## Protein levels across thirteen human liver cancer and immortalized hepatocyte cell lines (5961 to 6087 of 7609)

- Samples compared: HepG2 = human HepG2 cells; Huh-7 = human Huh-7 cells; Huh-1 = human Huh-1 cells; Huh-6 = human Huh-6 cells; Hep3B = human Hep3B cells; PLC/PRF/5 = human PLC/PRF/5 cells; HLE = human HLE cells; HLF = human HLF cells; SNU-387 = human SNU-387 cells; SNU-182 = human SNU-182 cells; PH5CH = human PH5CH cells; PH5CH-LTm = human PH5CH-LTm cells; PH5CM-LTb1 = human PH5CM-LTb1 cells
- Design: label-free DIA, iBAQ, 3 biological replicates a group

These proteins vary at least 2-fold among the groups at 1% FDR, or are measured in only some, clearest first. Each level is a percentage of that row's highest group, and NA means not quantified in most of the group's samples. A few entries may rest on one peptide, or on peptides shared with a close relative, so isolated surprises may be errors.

| gene | protein name | HepG2 | Huh-7 | Huh-1 | Huh-6 | Hep3B | PLC/PRF/5 | HLE | HLF | SNU-387 | SNU-182 | PH5CH | PH5CH-LTm | PH5CM-LTb1 |
| --- | --- | --- | --- | --- | --- | --- | --- | --- | --- | --- | --- | --- | --- | --- |
| POLR2D | DNA-directed RNA polymerase II subunit RPB4 | 15 | 29 | 18 | 34 | 64 | 14 | 28 | 38 | 28 | 19 | 72 | 100 | 93 |
| MFSD3 | Major facilitator superfamily domain-containing protein 3 | NA | NA | 60 | 31 | 100 | 36 | NA | NA | NA | 79 | 20 | NA | NA |
| SNAPC2 | snRNA-activating protein complex subunit 2 | 36 | 74 | 30 | 78 | 51 | NA | 42 | 35 | 27 | 41 | 76 | 100 | 80 |
| MBNL1 | Muscleblind-like protein 1 | 35 | 38 | 45 | 32 | 54 | 30 | 48 | 34 | 76 | 36 | 63 | 100 | 78 |
| FAM133B | Protein FAM133B | 100 | 38 | 35 | 61 | 38 | 38 | 49 | 25 | 29 | 21 | 50 | 39 | 32 |
| TMEM258 | Dolichyl-diphosphooligosaccharide--protein glycosyltransferase subunit TMEM258 | 72 | 100 | 40 | 64 | 74 | 79 | 49 | 40 | 84 | 60 | 39 | 28 | 28 |
| AP4E1 | AP-4 complex subunit epsilon-1 | 25 | 18 | 38 | 35 | 25 | 40 | 34 | 34 | 29 | 40 | 41 | 59 | 100 |
| C9orf78 | Splicing factor C9orf78 | 60 | 100 | 92 | 92 | 71 | 53 | 68 | 59 | 32 | 64 | 66 | 69 | 48 |
| XRN2 | 5'-3' exoribonuclease 2 | 74 | 72 | 54 | 100 | 50 | 44 | 84 | 74 | 55 | 62 | 61 | 68 | 69 |
| MAT2A | S-adenosylmethionine synthase isoform type-2 | 44 | 70 | 45 | 50 | 48 | 80 | 100 | 78 | 67 | 79 | 81 | 92 | 92 |
| RBM25 | RNA-binding protein 25 | 63 | 53 | 57 | 59 | 64 | 47 | 49 | 50 | 52 | 100 | 62 | 51 | 56 |
| VPS37C | Vacuolar protein sorting-associated protein 37C | 17 | 68 | 20 | 21 | 69 | 15 | 55 | 40 | 64 | 100 | 64 | 61 | 50 |
| IFI44 | Interferon-induced protein 44 | 7 | NA | NA | NA | NA | 5 | 41 | 100 | 10 | NA | 6 | NA | 8 |
| TSEN34 | tRNA-splicing endonuclease subunit Sen34 | 43 | 36 | 42 | 31 | 45 | 45 | 72 | 100 | 28 | 44 | 47 | 45 | 53 |
| ARHGAP35 | Rho GTPase-activating protein 35 | 49 | 64 | 68 | 45 | 91 | 64 | 66 | 100 | 36 | 51 | 43 | 42 | 27 |
| RBFA | Putative ribosome-binding factor A, mitochondrial | 70 | NA | 39 | 36 | 9 | 42 | 100 | 89 | NA | 25 | 33 | 35 | 36 |
| LSM12 | Protein LSM12 | 84 | 63 | 51 | 72 | 64 | 95 | 100 | 96 | 37 | 46 | 60 | 82 | 88 |
| TRAPPC9 | Trafficking protein particle complex subunit 9 | 43 | 52 | 24 | 47 | 100 | 35 | 39 | 31 | 71 | 93 | 65 | 50 | 63 |
| ATN1 | Atrophin-1 | 24 | 27 | 22 | 35 | 28 | 29 | 81 | 87 | 42 | 20 | 80 | 100 | 99 |
| EXOSC3 | Exosome complex component RRP40 | 92 | 86 | 100 | 68 | 93 | 51 | 86 | 69 | 37 | 64 | 65 | 84 | 87 |
| DVL2 | Segment polarity protein dishevelled homolog DVL-2 | 42 | 32 | 33 | 57 | 84 | 33 | 74 | 100 | 57 | 37 | 76 | 45 | 45 |
| NEK6 | Serine/threonine-protein kinase Nek6 | 36 | 34 | 77 | 100 | 47 | NA | 35 | 39 | 28 | 65 | 33 | 32 | 26 |
| ZDHHC20 | Palmitoyltransferase ZDHHC20 | 42 | 93 | 31 | 52 | 51 | 32 | 45 | 44 | 100 | 33 | 49 | 44 | 40 |
| TOMM70 | Mitochondrial import receptor subunit TOM70 | 83 | 95 | 100 | 66 | 75 | 63 | 52 | 38 | 77 | 58 | 50 | 57 | 62 |
| PLXDC2 | Plexin domain-containing protein 2 | NA | NA | NA | NA | 58 | NA | NA | NA | 25 | 100 | NA | NA | NA |
| MCM8 | DNA helicase MCM8 | 31 | 19 | 34 | 54 | 33 | NA | 51 | 69 | NA | NA | 66 | 63 | 100 |
| SYBU | Syntabulin | 28 | 68 | 54 | 50 | 36 | 100 | NA | 28 | NA | NA | 17 | NA | NA |
| LPIN3 | Phosphatidate phosphatase LPIN3 | 26 | 12 | 23 | 15 | 11 | 24 | 25 | 20 | 100 | 17 | 31 | 29 | 34 |
| SYNGR2 | Synaptogyrin-2 | 46 | 22 | 19 | 23 | 41 | 100 | 35 | 21 | 19 | 27 | 34 | 54 | 51 |
| CIAO2B | Cytosolic iron-sulfur assembly component 2B | 26 | 51 | 28 | 17 | 58 | 29 | 100 | 30 | 68 | 48 | 66 | 68 | 61 |
| FSD1 | Fibronectin type III and SPRY domain-containing protein 1 | NA | 11 | NA | NA | 11 | 13 | 31 | 76 | NA | 49 | 100 | 52 | 58 |
| GSPT1 | Eukaryotic peptide chain release factor GTP-binding subunit ERF3A | 85 | 72 | 71 | 81 | 100 | 68 | 46 | 61 | 42 | 54 | 71 | 56 | 55 |
| MRPS14 | Small ribosomal subunit protein uS14m | 100 | 51 | 55 | 71 | 32 | 67 | 63 | 46 | 75 | 82 | 74 | 90 | 91 |
| UBR7 | Putative E3 ubiquitin-protein ligase UBR7 | 36 | 43 | 38 | 43 | 37 | 36 | 100 | 66 | 75 | 32 | 67 | 79 | 91 |
| MAVS | Mitochondrial antiviral-signaling protein | 92 | 68 | 46 | 94 | 42 | 43 | 46 | 48 | 100 | 66 | 49 | 68 | 65 |
| MAPK8 | Mitogen-activated protein kinase 8 | 43 | 64 | 56 | 67 | 31 | 35 | 24 | 43 | 40 | 100 | 61 | 34 | 45 |
| OBI1 | ORC ubiquitin ligase 1 | 34 | 62 | 23 | 72 | 24 | 67 | 10 | 40 | 22 | 16 | 61 | 100 | 87 |
| ATP6V0C | V-type proton ATPase 16 kDa proteolipid subunit c | 58 | 56 | 81 | 34 | 61 | 68 | 82 | 88 | 94 | 73 | 100 | 24 | 19 |
| USP24 | Ubiquitin carboxyl-terminal hydrolase 24 | 54 | 70 | 78 | 62 | 61 | 97 | 73 | 100 | 63 | 33 | 50 | 59 | 55 |
| POLR2F | DNA-directed RNA polymerases I, II, and III subunit RPABC2 | 37 | 79 | 35 | 37 | 84 | 22 | 76 | 41 | 55 | 40 | 100 | 68 | 56 |
| PHC2 | Polyhomeotic-like protein 2 | 96 | 85 | 46 | 54 | 100 | 44 | 65 | 90 | 61 | 60 | 41 | 35 | 28 |
| ASGR2 | Asialoglycoprotein receptor 2 | 100 | 49 | 47 | 51 | 71 | 44 | NA | NA | NA | NA | NA | NA | NA |
| IGBP1 | Immunoglobulin-binding protein 1 | 34 | 36 | 73 | 48 | 42 | 73 | 72 | 50 | 100 | 62 | 63 | 77 | 75 |
| ARFGAP1 | ADP-ribosylation factor GTPase-activating protein 1 | 62 | 55 | 46 | 76 | 36 | 47 | 56 | 30 | 81 | 100 | 42 | 41 | 43 |
| FOXO3 | Forkhead box protein O3 | 8 | 33 | 10 | 8 | 12 | NA | NA | 20 | 100 | 21 | 35 | 19 | 18 |
| RUBCN | Run domain Beclin-1-interacting and cysteine-rich domain-containing protein | 8 | NA | 34 | 11 | 12 | 100 | 18 | 18 | NA | NA | 11 | NA | NA |
| CNNM4 | Metal transporter CNNM4 | 91 | 70 | 45 | 46 | 29 | 70 | 19 | 26 | 67 | 40 | 64 | 61 | 100 |
| PPP2R2D | Serine/threonine-protein phosphatase 2A 55 kDa regulatory subunit B delta isoform | 85 | 77 | 48 | 100 | 87 | 92 | 87 | 60 | 61 | 82 | 34 | 34 | 31 |
| MRPL11 | Large ribosomal subunit protein uL11m | 73 | 80 | 74 | 42 | 100 | 48 | 66 | 55 | 99 | 44 | 55 | 50 | 52 |
| IDE | Insulin-degrading enzyme | 62 | 84 | 100 | 97 | 58 | 89 | 44 | 61 | 41 | 63 | 63 | 56 | 62 |
| PIP4P1 | Type 1 phosphatidylinositol 4,5-bisphosphate 4-phosphatase | 99 | 92 | 74 | 52 | 60 | 100 | 65 | 63 | 33 | 54 | 49 | 33 | 36 |
| PRDX1 | Peroxiredoxin-1 | 57 | 76 | 100 | 52 | 41 | 58 | 56 | 41 | 71 | 46 | 42 | 68 | 73 |
| OSGEP | tRNA N6-adenosine threonylcarbamoyltransferase | 67 | 42 | 100 | 61 | 40 | 51 | 81 | 86 | 52 | 53 | 59 | 60 | 71 |
| VPS4A | Vacuolar protein sorting-associated protein 4A | 80 | 83 | 61 | 49 | 52 | 54 | 68 | 84 | 100 | 81 | 69 | 79 | 80 |
| SLC12A7 | Solute carrier family 12 member 7 | 65 | 43 | 84 | 57 | 100 | 53 | NA | 18 | 11 | 94 | 36 | 38 | 34 |
| SUGP1 | SURP and G-patch domain-containing protein 1 | 61 | 100 | 56 | 73 | 78 | 84 | 54 | 55 | 55 | 47 | 84 | 93 | 89 |
| ASB1 | Ankyrin repeat and SOCS box protein 1 | 64 | 30 | 22 | 32 | 100 | 11 | 48 | 46 | 35 | 41 | 54 | NA | NA |
| TP53RK | EKC/KEOPS complex subunit TP53RK | 73 | 42 | 90 | 68 | 38 | 50 | 72 | 82 | 56 | 76 | 60 | 100 | 98 |
| FOXRED2 | FAD-dependent oxidoreductase domain-containing protein 2 | 43 | 26 | 32 | 100 | 26 | 23 | NA | NA | 15 | 16 | 39 | 31 | NA |
| AKT1S1 | Proline-rich AKT1 substrate 1 | 26 | 29 | 48 | 26 | 68 | 44 | 100 | 65 | 66 | 61 | 62 | 62 | 56 |
| DDX50 | ATP-dependent RNA helicase DDX50 | 48 | 46 | 65 | 88 | 45 | 47 | 100 | 98 | 64 | 70 | 81 | 90 | 75 |
| VPS50 | Syndetin | 63 | 27 | 100 | 43 | 55 | 92 | 18 | 35 | 43 | 47 | 42 | 22 | 26 |
| CERT1 | Ceramide transfer protein | 34 | 45 | 37 | 62 | 24 | 36 | 100 | 57 | 51 | 50 | 25 | 18 | 22 |
| NSDHL | Sterol-4-alpha-carboxylate 3-dehydrogenase, decarboxylating | 47 | 56 | 100 | 69 | 65 | 57 | 45 | 43 | 62 | 48 | 67 | 61 | 63 |
| DNAJC1 | DnaJ homolog subfamily C member 1 | 47 | 100 | 71 | 58 | 45 | 94 | 56 | 52 | 68 | 52 | 35 | 33 | 32 |
| PPP1R14B | Protein phosphatase 1 regulatory subunit 14B | 24 | 40 | 31 | 28 | 52 | 29 | 87 | 47 | 38 | 49 | 100 | 77 | 53 |
| RGS12 | Regulator of G-protein signaling 12 | 81 | 100 | 14 | 59 | 67 | 26 | 40 | 56 | 30 | 36 | 74 | 51 | NA |
| GCNT1 | Beta-1,3-galactosyl-O-glycosyl-glycoprotein beta-1,6-N-acetylglucosaminyltransferase | NA | NA | NA | 21 | NA | NA | 17 | 15 | 100 | NA | 5 | 49 | 15 |
| BTD | Biotinidase | NA | 13 | NA | NA | 39 | 22 | 23 | 38 | 100 | NA | 38 | 77 | 63 |
| WDCP | WD repeat and coiled-coil-containing protein | 66 | 15 | 14 | 87 | 32 | 33 | 95 | 100 | NA | 38 | 43 | 60 | 29 |
| UQCC6 | Ubiquinol-cytochrome c reductase complex assembly factor 6 | 80 | 35 | 100 | 33 | 60 | 72 | NA | 30 | NA | 86 | 22 | NA | NA |
| CNBP | CCHC-type zinc finger nucleic acid binding protein | 57 | 43 | 57 | 100 | 41 | 40 | 25 | 38 | 16 | 37 | 17 | 35 | 32 |
| EIF2A | Eukaryotic translation initiation factor 2A | 47 | 48 | 57 | 69 | 74 | 64 | 62 | 58 | 86 | 46 | 87 | 100 | 89 |
| DGKD | Diacylglycerol kinase delta | NA | 30 | NA | 32 | NA | 15 | 52 | 27 | NA | 54 | 50 | 100 | 80 |
| ANGPTL4 | Angiopoietin-related protein 4 | NA | NA | NA | NA | NA | 15 | 100 | 28 | 77 | NA | NA | NA | NA |
| PLXNC1 | Plexin-C1 | 23 | 48 | 100 | 80 | 44 | 64 | 20 | 61 | 30 | 10 | 57 | NA | 7 |
| MST1 | Hepatocyte growth factor-like protein | 100 | NA | NA | NA | 14 | 42 | NA | NA | NA | NA | NA | NA | NA |
| ATP6V0A2 | V-type proton ATPase 116 kDa subunit a 2 | 40 | 66 | 48 | 38 | 56 | 100 | 35 | 43 | 20 | 44 | 41 | 43 | 43 |
| TXNL1 | Thioredoxin-like protein 1 | 57 | 86 | 90 | 81 | 55 | 100 | 93 | 74 | 61 | 51 | 68 | 64 | 48 |
| SMARCD1 | SWI/SNF-related matrix-associated actin-dependent regulator of chromatin subfamily D member 1 | 65 | 68 | 51 | 100 | 61 | 75 | 75 | 100 | 39 | 48 | 52 | 38 | 41 |
| BARD1 | BRCA1-associated RING domain protein 1 | 27 | 31 | 31 | 39 | 46 | 55 | 91 | 80 | 57 | 15 | 52 | 100 | 92 |
| MALSU1 | Mitochondrial assembly of ribosomal large subunit protein 1 | 25 | 15 | 34 | 24 | 36 | 10 | 22 | 24 | 19 | 17 | 25 | 100 | 15 |
| FOXK2 | Forkhead box protein K2 | 63 | 77 | 46 | 29 | 28 | 39 | 100 | 62 | 44 | 63 | 39 | 54 | 51 |
| FUNDC2 | FUN14 domain-containing protein 2 | 26 | 30 | 55 | 29 | 40 | 21 | 20 | 15 | 100 | 49 | 40 | 52 | 51 |
| MRNIP | MRN complex-interacting protein | 39 | 22 | 13 | 34 | NA | NA | 100 | 78 | 18 | 55 | 22 | 5 | 23 |
| TK2 | Thymidine kinase 2, mitochondrial | 100 | 57 | 61 | 25 | NA | 97 | NA | 49 | 60 | 99 | 26 | NA | NA |
| WDR7 | WD repeat-containing protein 7 | 8 | NA | 23 | NA | 14 | 89 | 100 | 90 | 68 | 78 | 43 | NA | 16 |
| GGA1 | ADP-ribosylation factor-binding protein GGA1 | 47 | 77 | 60 | 68 | 100 | 52 | 47 | 60 | 90 | 31 | 47 | 33 | 32 |
| SMC5 | Structural maintenance of chromosomes protein 5 | 91 | 72 | 47 | 100 | 69 | 26 | 81 | 68 | 38 | 42 | 79 | 85 | 91 |
| MLST8 | Target of rapamycin complex subunit LST8 | 82 | 67 | 85 | 53 | 87 | 84 | 91 | 92 | 54 | 100 | 47 | 35 | 40 |
| PASD1 | Circadian clock protein PASD1 | 76 | 87 | 85 | 97 | NA | 90 | 46 | 14 | NA | 100 | NA | NA | NA |
| RAD50 | DNA repair protein RAD50 | 66 | 38 | 62 | 79 | 47 | 75 | 89 | 72 | 63 | 100 | 57 | 78 | 75 |
| LYSMD1 | LysM and putative peptidoglycan-binding domain-containing protein 1 | 25 | 43 | 30 | 32 | 83 | 26 | 24 | 29 | 33 | 100 | 50 | 47 | 33 |
| SCYL1 | N-terminal kinase-like protein | 61 | 78 | 45 | 76 | 63 | 100 | 67 | 62 | 77 | 85 | 89 | 85 | 99 |
| ATG2A | Autophagy-related protein 2 homolog A | 20 | 40 | 30 | 22 | 42 | 100 | 37 | 44 | 23 | 23 | 49 | 34 | 33 |
| LYPLA1 | Acyl-protein thioesterase 1 | 58 | 43 | 65 | 49 | 47 | 57 | 52 | 30 | 46 | 80 | 58 | 95 | 100 |
| GTF3C1 | General transcription factor 3C polypeptide 1 | 100 | 57 | 56 | 80 | 55 | 69 | 65 | 72 | 39 | 44 | 58 | 48 | 46 |
| RBM22 | Pre-mRNA-splicing factor RBM22 | 52 | 57 | 66 | 47 | 62 | 40 | 88 | 70 | 63 | 63 | 75 | 93 | 100 |
| MSH3 | DNA mismatch repair protein Msh3 | 71 | 37 | 56 | 42 | 37 | 56 | 100 | 90 | 76 | 83 | 62 | 72 | 80 |
| RAB11A | Ras-related protein Rab-11A | 36 | 86 | 49 | 51 | 59 | 100 | 60 | 46 | 79 | 61 | 60 | 62 | 58 |
| ZNF479 | Zinc finger protein 479 | NA | 51 | NA | 10 | 7 | NA | 73 | NA | 100 | 52 | 27 | NA | NA |
| COX6B1 | Cytochrome c oxidase subunit 6B1 | 77 | 42 | 41 | 53 | 35 | 100 | 34 | 29 | 50 | 55 | 24 | 57 | 50 |
| ZBED5 | Zinc finger BED domain-containing protein 5 | NA | NA | NA | NA | NA | NA | 11 | 13 | NA | NA | NA | NA | 100 |
| TRIM56 | E3 ubiquitin-protein ligase TRIM56 | 54 | 68 | 100 | 43 | 68 | 58 | 73 | 74 | 99 | 55 | 87 | 82 | 85 |
| FAM110D | Protein FAM110D | 13 | 29 | 21 | 21 | 35 | 22 | 38 | 10 | NA | 54 | NA | NA | 100 |
| MEN1 | Menin | 72 | 64 | 74 | 40 | 71 | 84 | 100 | 88 | 40 | 41 | 56 | 84 | 90 |
| MTMR2 | Phosphatidylinositol-3,5-bisphosphate 3-phosphatase MTMR2 | 79 | 39 | 92 | 78 | 37 | 42 | 74 | 72 | 61 | 100 | 82 | 70 | 80 |
| CCDC90B | Coiled-coil domain-containing protein 90B, mitochondrial | 48 | 36 | 10 | 86 | 60 | 47 | 100 | 67 | 88 | 76 | 28 | 10 | NA |
| PIGBOS1 | Protein PIGBOS1 | 63 | 33 | 98 | 38 | NA | 100 | NA | NA | 28 | 22 | NA | NA | NA |
| CFAP20 | Cilia- and flagella-associated protein 20 | 88 | 48 | 52 | 50 | 41 | 38 | 100 | 66 | 96 | 64 | 60 | 91 | 94 |
| MAGEA3 | Melanoma-associated antigen 3 | NA | NA | 100 | 10 | NA | 10 | 10 | 83 | NA | NA | NA | NA | NA |
| UBL4A | Ubiquitin-like protein 4A | 40 | 37 | 58 | 71 | 71 | 63 | 48 | 57 | 86 | 62 | 100 | 82 | 65 |
| NCOA2 | Nuclear receptor coactivator 2 | 23 | 100 | 37 | 12 | 65 | 12 | 15 | 40 | 73 | 26 | 40 | 39 | 39 |
| HTRA3 | Serine protease HTRA3 | 100 | 43 | 48 | 62 | 70 | 63 | 58 | 46 | 82 | 77 | 32 | NA | NA |
| DLC1 | Rho GTPase-activating protein 7 | 49 | 54 | 23 | 41 | 37 | 16 | 53 | 30 | 41 | 21 | 49 | 55 | 100 |
| RCCD1 | RCC1 domain-containing protein 1 | 58 | 30 | 45 | 71 | 21 | 42 | 100 | 81 | 14 | 29 | 35 | 21 | 28 |
| LIN7A | Protein lin-7 homolog A | 43 | 99 | 100 | 60 | 93 | 34 | 55 | 43 | 91 | 93 | 76 | 81 | 70 |
| SLC7A6OS | Probable RNA polymerase II nuclear localization protein SLC7A6OS | 37 | 100 | 62 | 51 | 64 | 40 | 99 | 86 | 48 | 29 | 65 | 92 | 83 |
| GON7 | EKC/KEOPS complex subunit GON7 | 14 | 10 | 21 | 9 | 24 | 14 | 100 | 31 | 58 | 11 | 57 | 37 | 48 |
| NUDT9 | ADP-ribose pyrophosphatase, mitochondrial | 74 | 65 | 71 | 38 | 92 | 95 | 71 | 66 | 50 | 75 | 100 | 79 | 84 |
| GKAP1 | G kinase-anchoring protein 1 | NA | NA | NA | 35 | NA | 46 | NA | NA | 30 | NA | 23 | 100 | 95 |
| PFDN4 | Prefoldin subunit 4 | 25 | 54 | 48 | 31 | 41 | 21 | 100 | 59 | 78 | 52 | 50 | 56 | 50 |
| ARMC8 | Armadillo repeat-containing protein 8 | 76 | 79 | 47 | 82 | 89 | 58 | 63 | 64 | 79 | 79 | 85 | 100 | 100 |
| HGS | Hepatocyte growth factor-regulated tyrosine kinase substrate | 52 | 45 | 41 | 46 | 47 | 47 | 75 | 57 | 100 | 39 | 44 | 47 | 45 |
| INTS9 | Integrator complex subunit 9 | 74 | 49 | 21 | 39 | 58 | 43 | 100 | 52 | 30 | 20 | 73 | 49 | 57 |
| TXLNA | Alpha-taxilin | 74 | 87 | 82 | 96 | 44 | 62 | 100 | 96 | 91 | 73 | 73 | 78 | 75 |
| CBX8 | Chromobox protein homolog 8 | 84 | 97 | 77 | 58 | 88 | 82 | 96 | 100 | 45 | 74 | 54 | 59 | 66 |